## Mouse retina photoreceptor segments and outer nuclear layer in rod-specific Vhl knockout and control animals (rows 1–225 of 1801)

Photoreceptor segments (outer and inner segments) and the outer nuclear layer, which holds the photoreceptor cell bodies, were separated from retinas of 2.5-month-old mice and analysed by label-free proteomics. The knockout mice lack the von Hippel-Lindau protein in rods through Cre-mediated deletion. Without VHL, hypoxia-inducible factors escape degradation, so rods run a chronic hypoxic response even at normal oxygen levels. This model is used to study how altered energy metabolism precedes photoreceptor degeneration.

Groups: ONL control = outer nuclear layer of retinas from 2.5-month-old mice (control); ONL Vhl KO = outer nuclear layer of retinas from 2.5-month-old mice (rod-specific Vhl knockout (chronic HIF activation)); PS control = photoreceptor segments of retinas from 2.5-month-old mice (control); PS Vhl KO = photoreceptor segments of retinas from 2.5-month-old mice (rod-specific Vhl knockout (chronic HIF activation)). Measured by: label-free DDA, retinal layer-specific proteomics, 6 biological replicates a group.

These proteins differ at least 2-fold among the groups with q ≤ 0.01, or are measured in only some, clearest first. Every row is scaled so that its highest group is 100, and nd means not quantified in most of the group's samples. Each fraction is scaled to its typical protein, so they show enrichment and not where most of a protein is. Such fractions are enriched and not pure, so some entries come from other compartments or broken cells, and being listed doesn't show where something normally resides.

| gene | name | ONL control | ONL Vhl KO | PS control | PS Vhl KO |
| --- | --- | --- | --- | --- | --- |
| Rom1 | Rod outer segment membrane protein 1 | <1 | 1 | 100 | 90 |
| Dnajc10 | DnaJ homolog subfamily C member 10 | 2 | 1 | 89 | 100 |
| Cnga1 | Cyclic nucleotide-gated channel alpha-1 | 2 | 2 | 100 | 90 |
| Rgs9bp | Regulator of G-protein signaling 9-binding protein | 4 | 5 | 100 | 95 |
| Gucy2e | Retinal guanylyl cyclase 1 | 3 | 4 | 100 | 94 |
| Mtch2 | Mitochondrial carrier homolog 2 | 6 | 2 | 92 | 100 |
| Rho | Rhodopsin | 2 | 2 | 100 | 85 |
| Pon1 | Serum paraoxonase/arylesterase 1 | 2 | 3 | 90 | 100 |
| Pde6b | Rod cGMP-specific 3',5'-cyclic phosphodiesterase subunit beta | 3 | 2 | 100 | 87 |
| Dnmt3a | DNA (cytosine-5)-methyltransferase 3A | 69 | 100 | 1 | 2 |
| Impg1 | Interphotoreceptor matrix proteoglycan 1 | 4 | 4 | 88 | 100 |
| Dap3 | Small ribosomal subunit protein mS29 | 2 | 3 | 94 | 100 |
| Opn1sw | Short-wave-sensitive opsin 1 | 3 | 3 | 100 | 85 |
| Abcf2 | ATP-binding cassette sub-family F member 2 | 4 | 4 | 100 | 96 |
| Prom1 | Prominin-1 | 4 | 3 | 99 | 100 |
| Opn1mw | Medium-wave-sensitive opsin 1 | 5 | 5 | 95 | 100 |
| Cdhr1 | Cadherin-related family member 1 | 5 | 3 | 100 | 94 |
| Tcof1 | Treacle protein | 99 | 100 | 3 | 1 |
| Nxnl1 | Nucleoredoxin-like protein 1 | 2 | 7 | 100 | 79 |
| Rbmxl1 | RNA binding motif protein, X-linked-like-1 | 100 | 87 | 3 | 2 |
| Timm50 | Mitochondrial import inner membrane translocase subunit TIM50 | 5 | 4 | 100 | 96 |
| Endog | Endonuclease G, mitochondrial | 5 | 4 | 100 | 95 |
| Arl13b | ADP-ribosylation factor-like protein 13B | 1 | 6 | 96 | 100 |
| Marchf5 | E3 ubiquitin-protein ligase MARCHF5 | 6 | 5 | 100 | 89 |
| Rilp | Rab-interacting lysosomal protein | 6 | 7 | 92 | 100 |
| Selenoh | Selenoprotein H | 75 | 100 | 4 | 3 |
| Armc6 | Armadillo repeat-containing protein 6 | 71 | 100 | 4 | 3 |
| Rhot2 | Mitochondrial Rho GTPase 2 | 8 | 6 | 100 | 88 |
| Prpf6 | Pre-mRNA-processing factor 6 | 70 | 100 | 6 | 3 |
| Ankrd33b | Ankyrin repeat domain-containing protein 33B | 6 | 9 | 97 | 100 |
| Bbs4 | BBSome complex member BBS4 | 2 | 4 | 100 | 99 |
| Sdhc | Succinate dehydrogenase cytochrome b560 subunit, mitochondrial | 3 | 3 | 93 | 100 |
| Gnat2 | Guanine nucleotide-binding protein G(t) subunit alpha-2 | 7 | 7 | 100 | 91 |
| Rhot1 | Mitochondrial Rho GTPase 1 | 9 | 7 | 100 | 90 |
| Rgs9 | Regulator of G-protein signaling 9 | 9 | 9 | 99 | 100 |
| Atp8a2 | Phospholipid-transporting ATPase IB | 3 | 4 | 100 | 94 |
| Atad3a | ATPase family AAA domain-containing protein 3A | 2 | 1 | 100 | 67 |
| Son | Protein SON | 100 | 89 | 7 | 2 |
| Slc30a9 | Proton-coupled zinc antiporter SLC30A9, mitochondrial | 5 | 5 | 100 | 96 |
| Prph2 | Peripherin-2 | 9 | 10 | 100 | 96 |
| Bbs9 | Protein PTHB1 | 6 | 8 | 95 | 100 |
| Cep135 | Centrosomal protein of 135 kDa | 3 | 7 | 72 | 100 |
| Slc25a12 | Electrogenic aspartate/glutamate antiporter SLC25A12, mitochondrial | 9 | 8 | 100 | 96 |
| Grk1 | Rhodopsin kinase GRK1 | 9 | 8 | 100 | 93 |
| Opa1 | Dynamin-like GTPase OPA1, mitochondrial | 12 | 8 | 100 | 96 |
| Zc3h4 | Zinc finger CCCH domain-containing protein 4 | 94 | 100 | nd | 4 |
| Rbm26 | RNA-binding protein 26 | 100 | 97 | 7 | 3 |
| Tomm40 | Mitochondrial import receptor subunit TOM40 homolog | 6 | 3 | 88 | 100 |
| Tmem63b | Mechanosensitive cation channel TMEM63B | 6 | 3 | 85 | 100 |
| Mettl3 | N(6)-adenosine-methyltransferase catalytic subunit METTL3 | 100 | 90 | 7 | 3 |
| Rpl38 | Large ribosomal subunit protein eL38 | 5 | 7 | 100 | 96 |
| Pycr2 | Pyrroline-5-carboxylate reductase 2 | 7 | 6 | 100 | 82 |
| Rab28 | Ras-related protein Rab-28 | 8 | 9 | 86 | 100 |
| Lrpprc | Leucine-rich PPR motif-containing protein, mitochondrial | 8 | 6 | 100 | 71 |
| Dlat | Dihydrolipoyllysine-residue acetyltransferase component of pyruvate dehydrogenase complex, mitochondrial | 14 | 9 | 100 | 95 |
| Usp39 | Ubiquitin carboxyl-terminal hydrolase 39 | 100 | 94 | 3 | 2 |
| Ptpmt1 | Phosphatidylglycerophosphatase and protein-tyrosine phosphatase 1 | 5 | 3 | 100 | 79 |
| Apoo | MICOS complex subunit Mic26 | 6 | 6 | 100 | 84 |
| Sdhb | Succinate dehydrogenase [ubiquinone] iron-sulfur subunit, mitochondrial | 10 | 8 | 100 | 84 |
| Dlst | Dihydrolipoyllysine-residue succinyltransferase component of 2-oxoglutarate dehydrogenase complex, mitochondrial | 11 | 9 | 100 | 87 |
| Cbx8 | Chromobox protein homolog 8 | 75 | 100 | 14 | 5 |
| Ndufs7 | NADH dehydrogenase [ubiquinone] iron-sulfur protein 7, mitochondrial | 9 | 8 | 99 | 100 |
| Ptges2 | Prostaglandin E synthase 2 | 4 | 3 | 100 | 66 |
| Tfip11 | Tuftelin-interacting protein 11 | 100 | 97 | 4 | 6 |
| Cpox | Oxygen-dependent coproporphyrinogen-III oxidase, mitochondrial | 11 | 7 | 100 | 74 |
| Hsdl1 | Inactive hydroxysteroid dehydrogenase-like protein 1 | 8 | 8 | 100 | 84 |
| Mtco2 | Cytochrome c oxidase subunit 2 | 10 | 8 | 100 | 79 |
| Atp5f1b | ATP synthase F(1) complex catalytic subunit beta, mitochondrial | 13 | 10 | 100 | 94 |
| Ogdh | 2-oxoglutarate dehydrogenase complex component E1 | 15 | 11 | 100 | 94 |
| Hccs | Holocytochrome c-type synthase | 4 | 3 | 78 | 100 |
| Pds5a | Sister chromatid cohesion protein PDS5 homolog A | 89 | 100 | 6 | 4 |
| Pde6a | Rod cGMP-specific 3',5'-cyclic phosphodiesterase subunit alpha | 8 | 8 | 100 | 89 |
| Ppil2 | RING-type E3 ubiquitin-protein ligase PPIL2 | 100 | 82 | 9 | 6 |
| Slc25a5 | ADP/ATP translocase 2 | 12 | 9 | 100 | 93 |
| Prpf3 | U4/U6 small nuclear ribonucleoprotein Prp3 | 100 | 99 | 4 | 4 |
| Gnat1 | Guanine nucleotide-binding protein G(t) subunit alpha-1 | 9 | 10 | 100 | 83 |
| Immt | MICOS complex subunit Mic60 | 12 | 10 | 99 | 100 |
| Cpt1a | Carnitine O-palmitoyltransferase 1, liver isoform | 11 | 9 | 100 | 100 |
| Aldh4a1 | Delta-1-pyrroline-5-carboxylate dehydrogenase, mitochondrial | 11 | 7 | 100 | 72 |
| Atp5f1a | ATP synthase F(1) complex subunit alpha, mitochondrial | 13 | 11 | 100 | 96 |
| Chchd3 | MICOS complex subunit Mic19 | 7 | 6 | 98 | 100 |
| Zc3h11a | Zinc finger CCCH domain-containing protein 11A | 83 | 100 | 8 | 9 |
| Smarce1 | SWI/SNF-related matrix-associated actin-dependent regulator of chromatin subfamily E member 1 | 100 | 86 | 4 | 3 |
| Larp7 | La-related protein 7 | 90 | 100 | 7 | 6 |
| Snrpa1 | U2 small nuclear ribonucleoprotein A' | 53 | 100 | 6 | 2 |
| Ndufs4 | NADH dehydrogenase [ubiquinone] iron-sulfur protein 4, mitochondrial | 12 | 9 | 100 | 87 |
| Chd4 | Chromodomain-helicase-DNA-binding protein 4 | 99 | 100 | 6 | 5 |
| Cetn3 | Centrin-3 | 3 | 7 | 100 | 99 |
| Rbm10 | RNA-binding protein 10 | 100 | 82 | 3 | 4 |
| Aifm1 | Apoptosis-inducing factor 1, mitochondrial | 12 | 12 | 100 | 96 |
| Agk | Acylglycerol kinase, mitochondrial | 7 | 5 | 100 | 98 |
| Atp5f1c | ATP synthase F(1) complex subunit gamma, mitochondrial | 12 | 11 | 100 | 95 |
| Ndufa4 | Cytochrome c oxidase subunit NDUFA4 | 5 | 5 | 100 | 72 |
| Adnp | Activity-dependent neuroprotector homeobox protein | 90 | 100 | 6 | 3 |
| Sart1 | U4/U6.U5 tri-snRNP-associated protein 1 | 100 | 97 | 9 | 5 |
| Ndufa9 | NADH dehydrogenase [ubiquinone] 1 alpha subcomplex subunit 9, mitochondrial | 8 | 7 | 100 | 92 |
| Uqcrc2 | Cytochrome b-c1 complex subunit 2, mitochondrial | 14 | 11 | 100 | 92 |
| Gtf2f1 | General transcription factor IIF subunit 1 | 100 | 98 | 10 | 4 |
| Gtf3c4 | General transcription factor 3C polypeptide 4 | 100 | 82 | 8 | 7 |
| Vdac2 | Non-selective voltage-gated ion channel VDAC2 | 14 | 11 | 96 | 100 |
| Mtco1 | Cytochrome c oxidase subunit 1 | 11 | 7 | 100 | 95 |
| Cars2 | Probable cysteine--tRNA ligase, mitochondrial | 5 | 6 | 100 | 91 |
| Ndufs1 | NADH-ubiquinone oxidoreductase 75 kDa subunit, mitochondrial | 14 | 11 | 100 | 90 |
| Me2 | NAD-dependent malic enzyme, mitochondrial | 14 | 12 | 98 | 100 |
| Uqcrc1 | Cytochrome b-c1 complex subunit 1, mitochondrial | 14 | 10 | 100 | 85 |
| Dnaja3 | DnaJ homolog subfamily A member 3, mitochondrial | 14 | 5 | 100 | 98 |
| Srrm1 | Serine/arginine repetitive matrix protein 1 | 100 | 98 | 6 | 6 |
| Rcc1 | Regulator of chromosome condensation | 100 | 85 | 9 | 4 |
| Rbm17 | Splicing factor 45 | 88 | 100 | 5 | 5 |
| Mcu | Calcium uniporter protein, mitochondrial | 9 | 8 | 100 | 89 |
| Ndufs6 | NADH dehydrogenase [ubiquinone] iron-sulfur protein 6, mitochondrial | 10 | 7 | 100 | 65 |
| Bbs5 | BBSome complex member BBS5 | 12 | 7 | 100 | 65 |
| Adpgk | ADP-dependent glucokinase | 100 | 93 | 43 | 6 |
| Lonp1 | Lon protease homolog, mitochondrial | 17 | 11 | 98 | 100 |
| Sco1 | Protein SCO1 homolog, mitochondrial | 7 | 4 | 100 | 93 |
| Cwf19l1 | CWF19-like protein 1 | 100 | 99 | 6 | 9 |
| Ddx46 | Probable ATP-dependent RNA helicase DDX46 | 100 | 100 | 4 | 3 |
| Polr2h | DNA-directed RNA polymerases I, II, and III subunit RPABC3 | 88 | 100 | 7 | 7 |
| Ssbp1 | Single-stranded DNA-binding protein, mitochondrial | 8 | 14 | 100 | 96 |
| Clic4 | Chloride intracellular channel protein 4 | 29 | 5 | 100 | 73 |
| Kiaa1549 | UPF0606 protein KIAA1549 | 9 | 9 | 100 | 89 |
| Mlycd | Malonyl-CoA decarboxylase, mitochondrial | 4 | 5 | 100 | 89 |
| Rcc2 | Protein RCC2 | 99 | 100 | 6 | 4 |
| Cpt2 | Carnitine O-palmitoyltransferase 2, mitochondrial | 14 | 12 | 100 | 98 |
| Atp5f1d | ATP synthase F(1) complex subunit delta, mitochondrial | 10 | 9 | 100 | 96 |
| Slc25a11 | Mitochondrial 2-oxoglutarate/malate carrier protein | 11 | 9 | 100 | 77 |
| Cep120 | Centrosomal protein of 120 kDa | 5 | 5 | 93 | 100 |
| Gtpbp4 | GTP-binding protein 4 | 100 | 100 | 12 | 6 |
| Micos13 | MICOS complex subunit MIC13 | 8 | 7 | 100 | 86 |
| Nop58 | Nucleolar protein 58 | 100 | 91 | 8 | 5 |
| Lpcat1 | Lysophosphatidylcholine acyltransferase 1 | 13 | 10 | 100 | 57 |
| Tmem237 | Transmembrane protein 237 | 9 | 12 | 100 | 92 |
| Gnb5 | Guanine nucleotide-binding protein subunit beta-5 | 12 | 13 | 94 | 100 |
| Mbd2 | Methyl-CpG-binding domain protein 2 | 71 | 100 | 6 | 4 |
| Msh2 | DNA mismatch repair protein Msh2 | 91 | 100 | 8 | 5 |
| Iws1 | Protein IWS1 homolog | 100 | 99 | 4 | 4 |
| Stag2 | Cohesin subunit SA-2 | 100 | 98 | 4 | 3 |
| Nolc1 | Nucleolar and coiled-body phosphoprotein 1 | 100 | 96 | 4 | 2 |
| H1-0 | Histone H1.0 | 100 | 92 | 6 | 5 |
| Ociad1 | OCIA domain-containing protein 1 | 5 | 6 | 97 | 100 |
| Thoc1 | THO complex subunit 1 | 84 | 100 | 8 | 7 |
| Trim3 | Tripartite motif-containing protein 3 | 11 | 10 | 100 | 84 |
| Prpf4 | U4/U6 small nuclear ribonucleoprotein Prp4 | 100 | 93 | 9 | 8 |
| Rbm12 | RNA-binding protein 12 | 90 | 100 | 9 | 4 |
| Igsf11 | Immunoglobulin superfamily member 11 | 100 | 95 | 5 | 8 |
| Cyc1 | Cytochrome c1, heme protein, mitochondrial | 9 | 8 | 100 | 80 |
| Htra2 | Serine protease HTRA2, mitochondrial | 18 | 9 | 100 | 98 |
| Polb | DNA polymerase beta | 83 | 100 | 10 | 6 |
| Rbm22 | Pre-mRNA-splicing factor RBM22 | 9 | 9 | 100 | 96 |
| Thrap3 | Thyroid hormone receptor-associated protein 3 | 99 | 100 | 6 | 5 |
| Ndufs3 | NADH dehydrogenase [ubiquinone] iron-sulfur protein 3, mitochondrial | 7 | 6 | 100 | 59 |
| Vdac1 | Non-selective voltage-gated ion channel VDAC1 | 13 | 13 | 71 | 100 |
| Ctcf | Transcriptional repressor CTCF | 86 | 100 | 5 | 6 |
| Them4 | Acyl-coenzyme A thioesterase THEM4 | 15 | 7 | 100 | 77 |
| Cbx1 | Chromobox protein homolog 1 | 90 | 100 | 7 | 6 |
| Rybp | RING1 and YY1-binding protein | 82 | 100 | 2 | nd |
| Cstf1 | Cleavage stimulation factor subunit 1 | 100 | 96 | 5 | 4 |
| Afg3l2 | Mitochondrial inner membrane m-AAA protease component AFG3L2 | 11 | 10 | 100 | 100 |
| Syne1 | Nesprin-1 | 14 | 15 | 100 | 88 |
| Pals2 | Protein PALS2 | 96 | 100 | 6 | 5 |
| Smarca5 | SWI/SNF-related matrix-associated actin-dependent regulator of chromatin subfamily A member 5 | 92 | 100 | 10 | 9 |
| Sap30bp | SAP30-binding protein | 94 | 100 | 8 | 8 |
| Thoc5 | THO complex subunit 5 homolog | 88 | 100 | 8 | 5 |
| Nop56 | Nucleolar protein 56 | 100 | 98 | 10 | 7 |
| Nop16 | Nucleolar protein 16 | 100 | 94 | 4 | 4 |
| Cdk11b | Cyclin-dependent kinase 11B | 84 | 100 | 12 | 5 |
| Cyb5r1 | NADH-cytochrome b5 reductase 1 | 10 | 12 | 100 | 80 |
| Timm23 | Mitochondrial import inner membrane translocase subunit Tim23 | 7 | 7 | 81 | 100 |
| Tmlhe | Trimethyllysine dioxygenase, mitochondrial | 14 | 8 | 100 | 80 |
| Hars2 | Histidine--tRNA ligase, mitochondrial | 5 | 5 | 100 | 95 |
| Slc25a3 | Solute carrier family 25 member 3 | 17 | 14 | 100 | 100 |
| Rbm39 | RNA-binding protein 39 | 100 | 99 | 13 | 12 |
| Fbl | rRNA 2'-O-methyltransferase fibrillarin | 99 | 100 | 7 | 7 |
| Vdac3 | Non-selective voltage-gated ion channel VDAC3 | 19 | 12 | 91 | 100 |
| Hp1bp3 | Heterochromatin protein 1-binding protein 3 | 100 | 90 | 11 | 10 |
| Nfyb | Nuclear transcription factor Y subunit beta | 96 | 100 | 9 | 6 |
| Xab2 | Pre-mRNA-splicing factor SYF1 | 14 | 12 | 100 | 98 |
| Kcnv2 | Potassium voltage-gated channel subfamily V member 2 | 12 | 13 | 100 | 87 |
| Sfpq | Splicing factor, proline- and glutamine-rich | 87 | 100 | 11 | 11 |
| Dkc1 | H/ACA ribonucleoprotein complex subunit DKC1 | 100 | 100 | 3 | 7 |
| Cox4i1 | Cytochrome c oxidase subunit 4 isoform 1, mitochondrial | 7 | 9 | 100 | 68 |
| Hadha | Trifunctional enzyme subunit alpha, mitochondrial | 16 | 12 | 100 | 92 |
| Gnb1 | Guanine nucleotide-binding protein G(I)/G(S)/G(T) subunit beta-1 | 14 | 12 | 100 | 82 |
| Macroh2a2 | Core histone macro-H2A.2 | 82 | 100 | 12 | 7 |
| Epb41l3 | Band 4.1-like protein 3 | 54 | 100 | 3 | 4 |
| Apool | MICOS complex subunit Mic27 | 10 | 9 | 98 | 100 |
| Nadk2 | NAD kinase 2, mitochondrial | 18 | 14 | 100 | 92 |
| Acin1 | Apoptotic chromatin condensation inducer in the nucleus | 100 | 94 | 7 | 7 |
| Ndufs8 | NADH dehydrogenase [ubiquinone] iron-sulfur protein 8, mitochondrial | 13 | 10 | 100 | 84 |
| Rnf20 | E3 ubiquitin-protein ligase BRE1A | 76 | 100 | 10 | 11 |
| Supt6h | Transcription elongation factor SPT6 | 97 | 100 | 7 | 6 |
| Ttc8 | Tetratricopeptide repeat protein 8 | 4 | 8 | 100 | 80 |
| Srsf3 | Serine/arginine-rich splicing factor 3 | 100 | 95 | 11 | 10 |
| Slc25a4 | ADP/ATP translocase 1 | 19 | 14 | 100 | 89 |
| Slc25a35 | Solute carrier family 25 member 35 | 13 | 8 | 89 | 100 |
| Akap8 | A-kinase anchor protein 8 | 88 | 100 | 5 | 4 |
| Abca4 | Retinal-specific phospholipid-transporting ATPase ABCA4 | 17 | 16 | 100 | 93 |
| Rnmt | mRNA cap guanine-N(7) methyltransferase | 100 | 92 | 15 | 9 |
| Luc7l2 | Putative RNA-binding protein Luc7-like 2 | 100 | 87 | 10 | 8 |
| Mpp1 | 55 kDa erythrocyte membrane protein | 100 | 98 | 4 | 5 |
| Polr2c | DNA-directed RNA polymerase II subunit RPB3 | 100 | 99 | 10 | 2 |
| Apex1 | DNA repair nuclease/redox regulator APEX1 | 88 | 100 | 13 | 11 |
| Zfr | Zinc finger RNA-binding protein | 100 | 91 | 9 | 7 |
| Tomm70 | Mitochondrial import receptor subunit TOM70 | 12 | 12 | 100 | 95 |
| Supv3l1 | ATP-dependent RNA helicase SUPV3L1, mitochondrial | 13 | 10 | 100 | 81 |
| Mdh2 | Malate dehydrogenase, mitochondrial | 20 | 15 | 100 | 84 |
| Aldh1l1 | Cytosolic 10-formyltetrahydrofolate dehydrogenase | 92 | 100 | 6 | 16 |
| Arglu1 | Arginine and glutamate-rich protein 1 | 100 | 90 | 7 | 7 |
| Comtd1 | Catechol O-methyltransferase domain-containing protein 1 | 2 | 6 | 100 | 51 |
| Znf512 | Zinc finger protein 512 | 100 | 84 | 18 | 12 |
| Khsrp | Far upstream element-binding protein 2 | 87 | 100 | 9 | 11 |
| Prpf31 | U4/U6 small nuclear ribonucleoprotein Prp31 | 92 | 100 | 13 | 10 |
| Ndufb3 | NADH dehydrogenase [ubiquinone] 1 beta subcomplex subunit 3 | 8 | 9 | 100 | 90 |
| Atp5mg | ATP synthase F(0) complex subunit g, mitochondrial | 7 | 6 | 100 | 69 |
| Ndufs2 | NADH dehydrogenase [ubiquinone] iron-sulfur protein 2, mitochondrial | 11 | 12 | 100 | 84 |
| Casz1 | Zinc finger protein castor homolog 1 | 100 | 100 | 8 | 8 |
| Wbp11 | WW domain-binding protein 11 | 100 | 97 | 6 | 18 |
| Dnajc11 | DnaJ homolog subfamily C member 11 | 7 | 9 | 100 | 88 |
| Bbs7 | BBSome complex member BBS7 | 7 | 9 | 82 | 100 |
| Fubp1 | Far upstream element-binding protein 1 | 100 | 99 | 9 | 4 |
| Ik | Protein Red | 100 | 99 | 11 | 10 |
| Spryd4 | SPRY domain-containing protein 4 | 6 | 10 | 100 | 93 |
| Hmgb3 | High mobility group protein B3 | 90 | 100 | 7 | 11 |
| Gtf2b | Transcription initiation factor IIB | 93 | 100 | 13 | 7 |
| H1-1 | Histone H1.1 | 72 | 100 | 9 | 6 |

Phototransduction and outer-segment structural proteins such as rhodopsin, Rom1, Cnga1, Pde6b, Gucy2e and the cone opsins peak in the segment fraction, together with mitochondrial proteins from the inner segments. Nuclear and splicing proteins such as Prpf6, Prpf31, Tcof1 and Dnmt3a peak in the outer nuclear layer. The complex I assembly factor Ndufaf4 is much lower in knockout segments than in control segments and was not detected in the nuclear layer, in line with reduced oxidative phosphorylation proteins in these rods; Cre expression in this model is patchy, so not every rod is affected.